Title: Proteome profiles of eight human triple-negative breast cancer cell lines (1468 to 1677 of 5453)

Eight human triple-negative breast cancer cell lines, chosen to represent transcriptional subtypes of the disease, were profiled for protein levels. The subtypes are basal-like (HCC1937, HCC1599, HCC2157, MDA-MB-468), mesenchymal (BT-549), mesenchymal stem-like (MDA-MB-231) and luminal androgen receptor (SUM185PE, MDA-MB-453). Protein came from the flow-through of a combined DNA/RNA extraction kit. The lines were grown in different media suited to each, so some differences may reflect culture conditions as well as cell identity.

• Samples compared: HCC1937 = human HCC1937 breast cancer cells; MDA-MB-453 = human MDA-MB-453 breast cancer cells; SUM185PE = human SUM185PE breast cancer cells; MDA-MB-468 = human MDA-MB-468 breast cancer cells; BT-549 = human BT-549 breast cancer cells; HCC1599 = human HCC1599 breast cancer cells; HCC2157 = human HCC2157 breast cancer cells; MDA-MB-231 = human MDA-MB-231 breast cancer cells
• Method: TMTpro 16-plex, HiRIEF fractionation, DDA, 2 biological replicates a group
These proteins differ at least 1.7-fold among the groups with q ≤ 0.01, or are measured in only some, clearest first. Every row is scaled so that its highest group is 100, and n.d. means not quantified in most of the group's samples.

Gene	Protein	HCC1937	MDA-MB-453	SUM185PE	MDA-MB-468	BT-549	HCC1599	HCC2157	MDA-MB-231
CPA4	Carboxypeptidase A4	52	33	35	96	45	33	31	100
CEBPG	CCAAT/enhancer-binding protein gamma	37	18	32	46	25	100	27	24
SELENOH	Selenoprotein H	32	47	73	100	45	33	41	26
ATF4	activating transcription factor 4	48	21	46	100	38	41	23	33
HADHA	Trifunctional enzyme subunit alpha, mitochondrial	32	36	47	36	29	32	100	32
TAGLN2	Transgelin-2	55	23	35	46	46	100	40	36
SULF2	Extracellular sulfatase Sulf-2	100	29	40	45	29	34	28	26
ATP1B1	Sodium/potassium-transporting ATPase subunit beta-1	83	56	51	100	28	44	60	98
POGLUT3	Protein O-glucosyltransferase 3	43	33	63	40	46	31	53	100
TNFRSF10D	Tumor necrosis factor receptor superfamily member 10D	42	31	32	37	100	38	83	52
EDIL3	EGF-like repeat and discoidin I-like domain-containing protein 3	32	33	35	31	100	32	31	71
PDZRN3	E3 ubiquitin-protein ligase PDZRN3	36	57	66	34	48	72	100	32
FOXA1	Hepatocyte nuclear factor 3-alpha	44	100	68	41	32	35	30	36
PLXNB1	Plexin-B1	49	53	100	46	39	41	46	33
MRAS	Ras-related protein M-Ras	37	29	32	56	34	39	100	33
CBS	Cystathionine beta-synthase	37	100	58	66	56	85	65	34
SMURF2	E3 ubiquitin-protein ligase SMURF2	41	42	32	38	61	41	38	100
ST6GAL1	Beta-galactoside alpha-2,6-sialyltransferase 1	45	44	45	69	34	34	100	35
ZMYND8	MYND-type zinc finger-containing chromatin reader ZMYND8	39	47	100	36	37	32	20	28
B3GNT3	N-acetyllactosaminide beta-1,3-N-acetylglucosaminyltransferase 3	93	24	65	100	28	36	48	40
PPM1E	Protein phosphatase 1E	44	33	48	93	86	100	80	41
ZHX2	Zinc fingers and homeoboxes protein 2	61	67	51	54	36	78	100	44
SGSM3	Small G protein signaling modulator 3	25	100	60	35	26	25	41	25
GLUD2	Glutamate dehydrogenase 2, mitochondrial	35	39	100	37	39	39	33	33
EIF2D	Eukaryotic translation initiation factor 2D	81	100	45	57	35	79	95	70
SP100	Nuclear autoantigen Sp-100	71	24	35	45	41	26	23	100
RPS6KA5	Ribosomal protein S6 kinase alpha-5	36	79	100	41	38	38	64	47
PGM1	Phosphoglucomutase-1	100	58	33	83	59	53	85	96
SELENOW	Selenoprotein W	47	39	76	100	47	56	29	25
PIP4K2C	Phosphatidylinositol 5-phosphate 4-kinase type-2 gamma	77	62	100	60	45	45	53	36
TP53BP2	Apoptosis-stimulating of p53 protein 2	56	32	46	45	66	100	55	56
TTPA	Alpha-tocopherol transfer protein	32	35	37	46	59	49	100	27
PSMB10	Proteasome subunit beta type-10	88	34	33	90	37	33	33	100
HEG1	Protein HEG homolog 1	37	31	38	30	86	30	29	100
ARFIP1	Arfaptin-1	100	64	55	31	40	52	23	44
L3MBTL4	Lethal(3)malignant brain tumor-like protein 4	37	34	39	59	29	100	36	35
AK6	Adenylate kinase isoenzyme 6	32	38	29	44	100	41	43	48
FLAD1	FAD synthase	35	47	46	50	46	81	100	38
ST3GAL6	Type 2 lactosamine alpha-2,3-sialyltransferase	51	72	36	61	33	65	100	72
TKFC	Triokinase/FMN cyclase	42	100	51	46	24	36	39	36
ZNF516	Zinc finger protein 516	55	42	35	76	32	100	67	64
OTUD7B	OTU domain-containing protein 7B	35	70	44	47	49	100	80	40
CAPN2	Calpain-2 catalytic subunit	52	41	38	53	70	31	43	100
KCNMA1	potassium calcium-activated channel subfamily M alpha 1	27	100	55	23	70	24	23	27
TFCP2	Alpha-globin transcription factor CP2	78	100	64	86	89	33	76	63
CDC42EP3	CDC42 effector protein 3	39	26	31	44	45	52	25	100
GABPB2	GA binding protein transcription factor subunit beta 2	31	63	47	76	42	100	45	51
BARX2	Homeobox protein BarH-like 2	59	23	51	57	34	100	62	27
C4orf46	Renal cancer differentiation gene 1 protein	45	66	22	24	100	25	29	41
NAAA	N-acylethanolamine-hydrolyzing acid amidase	57	95	38	30	29	100	95	53
CCDC9B	Coiled-coil domain-containing protein 9B	100	20	38	58	19	47	61	53
RNF130	E3 ubiquitin-protein ligase RNF130	38	32	36	41	100	42	48	39
UBE2E3	ubiquitin conjugating enzyme E2 E3	69	22	26	35	96	69	100	88
SHC1	SHC-transforming protein 1	57	32	37	42	100	55	62	58
LPCAT1	Lysophosphatidylcholine acyltransferase 1	45	34	60	43	46	32	100	55
SLC25A14	solute carrier family 25 member 14	35	49	32	54	100	33	59	37
RBPMS2	RNA-binding protein with multiple splicing 2	63	36	41	54	62	100	30	31
MYH9	Myosin-9	50	54	100	38	29	51	25	51
NME4	Nucleoside diphosphate kinase, mitochondrial	33	100	34	32	51	42	47	32
IL10RB	Interleukin-10 receptor subunit beta	58	37	31	61	100	38	29	44
PCGF5	Polycomb group RING finger protein 5	49	27	59	66	31	100	44	58
LIG4	DNA ligase 4	50	38	43	69	100	50	29	61
PDXK	pyridoxal kinase	38	35	48	55	54	100	37	38
ENC1	Ectoderm-neural cortex protein 1	37	33	40	41	39	68	32	100
KCTD18	BTB/POZ domain-containing protein KCTD18	65	100	56	74	31	66	52	45
SMUG1	Single-strand selective monofunctional uracil DNA glycosylase	48	43	100	22	37	48	33	30
NRAS	GTPase NRas	100	42	27	69	99	61	56	58
PPFIA3	Liprin-alpha-3	49	92	100	46	49	59	66	37
ERP29	Endoplasmic reticulum resident protein 29	43	40	100	35	45	21	28	32
PPA1	Inorganic pyrophosphatase	35	36	65	54	34	47	100	39
SLFN11	Schlafen family member 11	22	24	20	68	28	100	23	33
KLF5	Krueppel-like factor 5	100	29	37	58	36	62	34	39
ATP2B4	Plasma membrane calcium-transporting ATPase 4	47	37	27	42	100	77	44	39
PGM2L1	Glucose 1,6-bisphosphate synthase	25	22	100	53	40	50	64	57
AGA	N(4)-(beta-N-acetylglucosaminyl)-L-asparaginase	52	54	100	33	27	34	52	36
PRR36	Proline-rich protein 36	100	62	55	33	22	59	26	28
SS18L1	Calcium-responsive transactivator	28	42	71	43	31	100	73	35
SLC16A1	Monocarboxylate transporter 1	94	23	25	33	100	54	76	26
FAT1	Protocadherin Fat 1	40	37	44	44	100	28	63	49
HDAC10	histone deacetylase 10	53	87	100	44	37	37	48	38
GNS	N-acetylglucosamine-6-sulfatase	45	40	100	34	33	43	62	54
NAB1	NGFI-A-binding protein 1	81	32	35	59	40	66	100	47
PRKAR2B	cAMP-dependent protein kinase type II-beta regulatory subunit	41	43	42	65	39	96	100	36
ATP6AP2	Renin receptor	57	73	56	58	100	31	63	48
TMEM70	Transmembrane protein 70, mitochondrial	31	40	32	27	52	32	100	32
AURKB	aurora kinase B	83	67	34	68	100	96	80	75
UQCC1	Ubiquinol-cytochrome c reductase complex assembly factor 1	40	67	48	38	74	52	100	88
TMEM106C	transmembrane protein 106C	36	40	51	39	100	29	38	38
CRTAP	Cartilage-associated protein	50	40	59	45	100	32	36	83
PPP3CB	Serine/threonine-protein phosphatase 2B catalytic subunit beta isoform	32	37	100	42	68	49	85	57
RAB38	Ras-related protein Rab-38	41	23	22	58	29	21	22	100
FAIM	Fas apoptotic inhibitory molecule 1	40	47	32	48	36	62	100	40
ITSN2	Intersectin-2	69	72	100	94	39	49	33	65
FKBP14	Peptidyl-prolyl cis-trans isomerase FKBP14	71	39	37	47	100	27	32	44
SHMT2	Serine hydroxymethyltransferase, mitochondrial	41	41	100	41	43	40	60	38
LIG1	DNA ligase 1	44	100	30	61	45	46	45	47
GALK1	Galactokinase	35	45	36	43	36	53	100	43
INPP1	Inositol polyphosphate 1-phosphatase	76	46	28	38	37	38	59	100
SULT1E1	Sulfotransferase 1E1	34	34	44	38	38	42	100	31
DEF6	Differentially expressed in FDCP 6 homolog	100	94	96	33	37	60	73	96
CCN2	CCN family member 2	30	28	34	34	100	73	26	64
PIAS1	E3 SUMO-protein ligase PIAS1	41	100	36	46	31	54	36	38
PGPEP1	Pyroglutamyl-peptidase 1	52	87	27	52	43	49	100	64
OSBP2	Oxysterol-binding protein 2	36	34	33	100	27	39	56	32
PPFIBP1	Liprin-beta-1	56	35	45	44	100	31	32	45
ADK	Adenosine kinase	42	37	37	47	38	41	100	54
EIF4G3	eukaryotic translation initiation factor 4 gamma 3	61	70	80	32	100	51	63	84
PFAS	Phosphoribosylformylglycinamidine synthase	38	35	35	36	100	37	35	51
SHARPIN	Sharpin	100	48	42	29	50	26	35	42
CT83	Kita-kyushu lung cancer antigen 1	100	25	27	81	27	67	77	40
NECTIN2	Nectin-2	78	61	100	80	54	46	33	79
TBC1D10A	TBC1 domain family member 10A	48	67	100	47	35	40	32	39
C2CD2	C2 domain-containing protein 2	44	33	91	100	48	57	53	63
ALKBH1	Nucleic acid dioxygenase ALKBH1	66	100	71	31	77	46	59	72
CA13	Carbonic anhydrase 13	40	38	42	34	61	79	76	100
SMAD3	Mothers against decapentaplegic homolog 3	40	36	32	43	49	35	33	100
NIPSNAP3A	Protein NipSnap homolog 3A	53	37	84	58	56	55	100	58
CCDC91	Coiled-coil domain-containing protein 91	93	34	100	34	24	37	20	32
TNFAIP2	Tumor necrosis factor alpha-induced protein 2	100	23	23	74	24	23	24	94
SEPTIN3	Neuronal-specific septin-3	38	55	100	53	42	69	79	34
GPRC5C	G-protein coupled receptor family C group 5 member C	25	100	58	33	19	15	33	32
DSG2	Desmoglein-2	82	52	37	59	42	99	100	57
PCMTD2	protein-L-isoaspartate (D-aspartate) O-methyltransferase domain containing 2	69	79	81	33	40	96	100	62
MANBA	Beta-mannosidase	29	64	78	25	36	38	100	32
NHSL1	NHS-like protein 1	58	50	52	100	65	80	47	34
PEX11B	Peroxisomal membrane protein 11B	32	58	45	40	37	82	100	42
IMPDH1	Inosine-5'-monophosphate dehydrogenase 1	43	49	100	61	36	82	83	51
EEF1D	Elongation factor 1-delta	39	33	70	63	94	35	100	51
PTGR1	Prostaglandin reductase 1	52	33	28	33	51	43	44	100
MITD1	MIT domain-containing protein 1	70	43	54	100	86	53	30	73
GDF15	Growth/differentiation factor 15	37	27	36	21	100	23	29	46
USP6NL	USP6 N-terminal-like protein	39	37	100	38	57	44	46	34
NPDC1	Neural proliferation differentiation and control protein 1	32	100	57	52	67	36	61	27
GNAZ	Guanine nucleotide-binding protein G(z) subunit alpha	35	34	35	32	50	51	100	30
SIM1	Single-minded homolog 1	50	40	69	86	100	52	43	28
ANXA2	Annexin A2	80	46	58	61	51	100	38	88
EPCAM	Epithelial cell adhesion molecule	66	61	98	75	29	100	68	39
GPX1	Glutathione peroxidase 1	100	62	22	71	48	49	41	34
DPYD	Dihydropyrimidine dehydrogenase [NADP(+)]	46	31	28	48	42	30	34	100
SGMS2	Phosphatidylcholine:ceramide cholinephosphotransferase 2	44	30	50	45	77	33	22	100
CCDC77	Coiled-coil domain-containing protein 77	100	28	26	31	92	35	30	34
SLC5A6	Sodium-dependent multivitamin transporter	31	37	100	50	34	36	55	31
HEXB	Beta-hexosaminidase subunit beta	45	35	100	35	26	35	31	42
NAV2	Neuron navigator 2	40	35	74	53	52	100	37	63
ABCC5	ATP-binding cassette sub-family C member 5	40	34	100	27	27	22	27	16
RAB8B	Ras-related protein Rab-8B	26	41	38	28	40	26	32	100
ZKSCAN1	Zinc finger protein with KRAB and SCAN domains 1	49	81	80	37	30	100	52	48
CASP7	Caspase-7	61	65	100	46	28	47	27	57
UTP23	rRNA-processing protein UTP23 homolog	48	32	34	36	52	85	100	45
ZC4H2	Zinc finger C4H2 domain-containing protein	50	45	39	33	100	70	77	52
FAM107B	family with sequence similarity 107 member B	68	24	100	40	37	32	45	79
DDI2	Protein DDI1 homolog 2	39	60	100	42	53	36	44	39
EURL	Protein EURL homolog	36	40	46	60	44	100	27	27
VPS26C	Vacuolar protein sorting-associated protein 26C	44	73	28	27	79	66	52	100
CMPK2	UMP-CMP kinase 2, mitochondrial	100	25	46	58	29	31	38	31
CAVIN3	Caveolae-associated protein 3	100	26	25	25	49	23	23	48
SNTB1	Beta-1-syntrophin	25	28	30	35	34	55	100	47
CDK4	Cyclin-dependent kinase 4	57	58	39	40	100	60	73	36
VWA1	von Willebrand factor A domain-containing protein 1	47	46	50	40	34	42	100	37
UBXN11	UBX domain protein 11	73	66	42	100	55	33	47	43
POFUT2	GDP-fucose protein O-fucosyltransferase 2	36	48	75	43	63	36	39	100
ZNF524	Zinc finger protein 524	99	45	100	72	56	25	38	48
OTULINL	Inactive ubiquitin thioesterase OTULINL	28	33	100	22	23	51	40	39
ISG20	Interferon-stimulated gene 20 kDa protein	50	33	100	33	36	74	31	44
BCL11A	BCL11 transcription factor A	37	37	32	36	41	100	83	33
SLC29A2	Equilibrative nucleoside transporter 2	41	100	81	63	23	73	92	33
STXBP4	syntaxin binding protein 4	47	100	37	47	47	67	40	53
PPT1	palmitoyl-protein thioesterase 1	49	69	77	100	29	51	48	42
OAS1	2'-5'-oligoadenylate synthetase 1	100	33	30	48	35	23	25	30
ZIC2	Zinc finger protein ZIC 2	39	38	36	49	100	92	44	47
MAP9	Microtubule-associated protein 9	100	78	85	88	37	51	25	66
NHLRC3	NHL repeat-containing protein 3	41	50	100	31	36	55	72	40
BCAR1	Breast cancer anti-estrogen resistance protein 1	74	52	61	63	100	37	39	60
N4BP3	NEDD4-binding protein 3	82	59	66	100	40	96	48	27
ZNF616	Zinc finger protein 616	42	76	100	36	52	69	65	34
DNAJC6	Auxilin	36	48	57	100	37	39	88	77
PDK1	[Pyruvate dehydrogenase (acetyl-transferring)] kinase isozyme 1, mitochondrial	37	40	66	42	43	36	100	36
FUBP1	far upstream element binding protein 1	37	26	34	37	37	46	32	100
TFAP2A	Transcription factor AP-2-alpha	63	100	83	86	58	61	80	24
GSTO1	Glutathione S-transferase omega-1	56	51	29	42	70	39	48	100
TCEAL8	Transcription elongation factor A protein-like 8	100	22	37	21	21	68	62	57
AKT1	RAC-alpha serine/threonine-protein kinase	34	83	100	39	43	35	44	51
ADAP1	ArfGAP with dual PH domains 1	80	25	100	42	25	30	31	43
H1-1	Histone H1.1	55	18	19	83	37	100	84	20
ITPA	Inosine triphosphate pyrophosphatase	78	54	56	79	58	27	100	50
TYK2	tyrosine kinase 2	30	44	27	100	41	40	45	46
ADGRE5	Adhesion G protein-coupled receptor E5	89	31	37	47	34	31	45	100
MVK	mevalonate kinase	43	69	100	41	41	44	63	35
PRICKLE2	Prickle-like protein 2	48	59	59	45	100	37	32	44
PUDP	Pseudouridine-5'-phosphatase	62	51	100	45	43	28	36	67
ITGB1	integrin subunit beta 1	99	43	48	40	93	38	48	100
KIF3A	Kinesin-like protein KIF3A	39	38	100	43	33	36	21	38
GBP4	Guanylate-binding protein 4	76	33	31	43	54	57	32	100
FABP3	fatty acid binding protein 3	100	42	27	31	75	58	72	76
PLEKHG4	Puratrophin-1	46	100	40	35	34	34	27	36
ANKS1B	Ankyrin repeat and sterile alpha motif domain-containing protein 1B	42	100	31	48	42	41	43	36
ALDH5A1	Succinate-semialdehyde dehydrogenase, mitochondrial	49	53	35	100	26	52	56	50
ENSP00000508287.1	novel protein	45	33	43	100	50	48	83	52
TACSTD2	Tumor-associated calcium signal transducer 2	100	51	51	61	35	70	62	41
CERCAM	Inactive glycosyltransferase 25 family member 3	88	44	89	43	49	36	100	59
PSD4	PH and SEC7 domain-containing protein 4	54	77	100	64	35	50	40	39
ANLN	Anillin	64	32	28	65	100	45	46	96
PDCD2L	Programmed cell death protein 2-like	70	44	39	66	37	100	48	47
PKMYT1	Membrane-associated tyrosine- and threonine-specific cdc2-inhibitory kinase	61	100	33	50	64	47	48	43
LARGE2	LARGE xylosyl- and glucuronyltransferase 2	38	32	100	57	33	70	72	32
PCDHB2	Protocadherin beta-2	35	33	54	53	72	48	100	28
TRAF4	TNF receptor-associated factor 4	66	98	100	61	32	53	49	34
DHX33	ATP-dependent RNA helicase DHX33	38	37	35	55	45	89	100	47
ELF3	ETS-related transcription factor Elf-3	100	30	72	94	22	60	54	35
EDEM1	ER degradation-enhancing alpha-mannosidase-like protein 1	47	52	100	46	52	35	44	84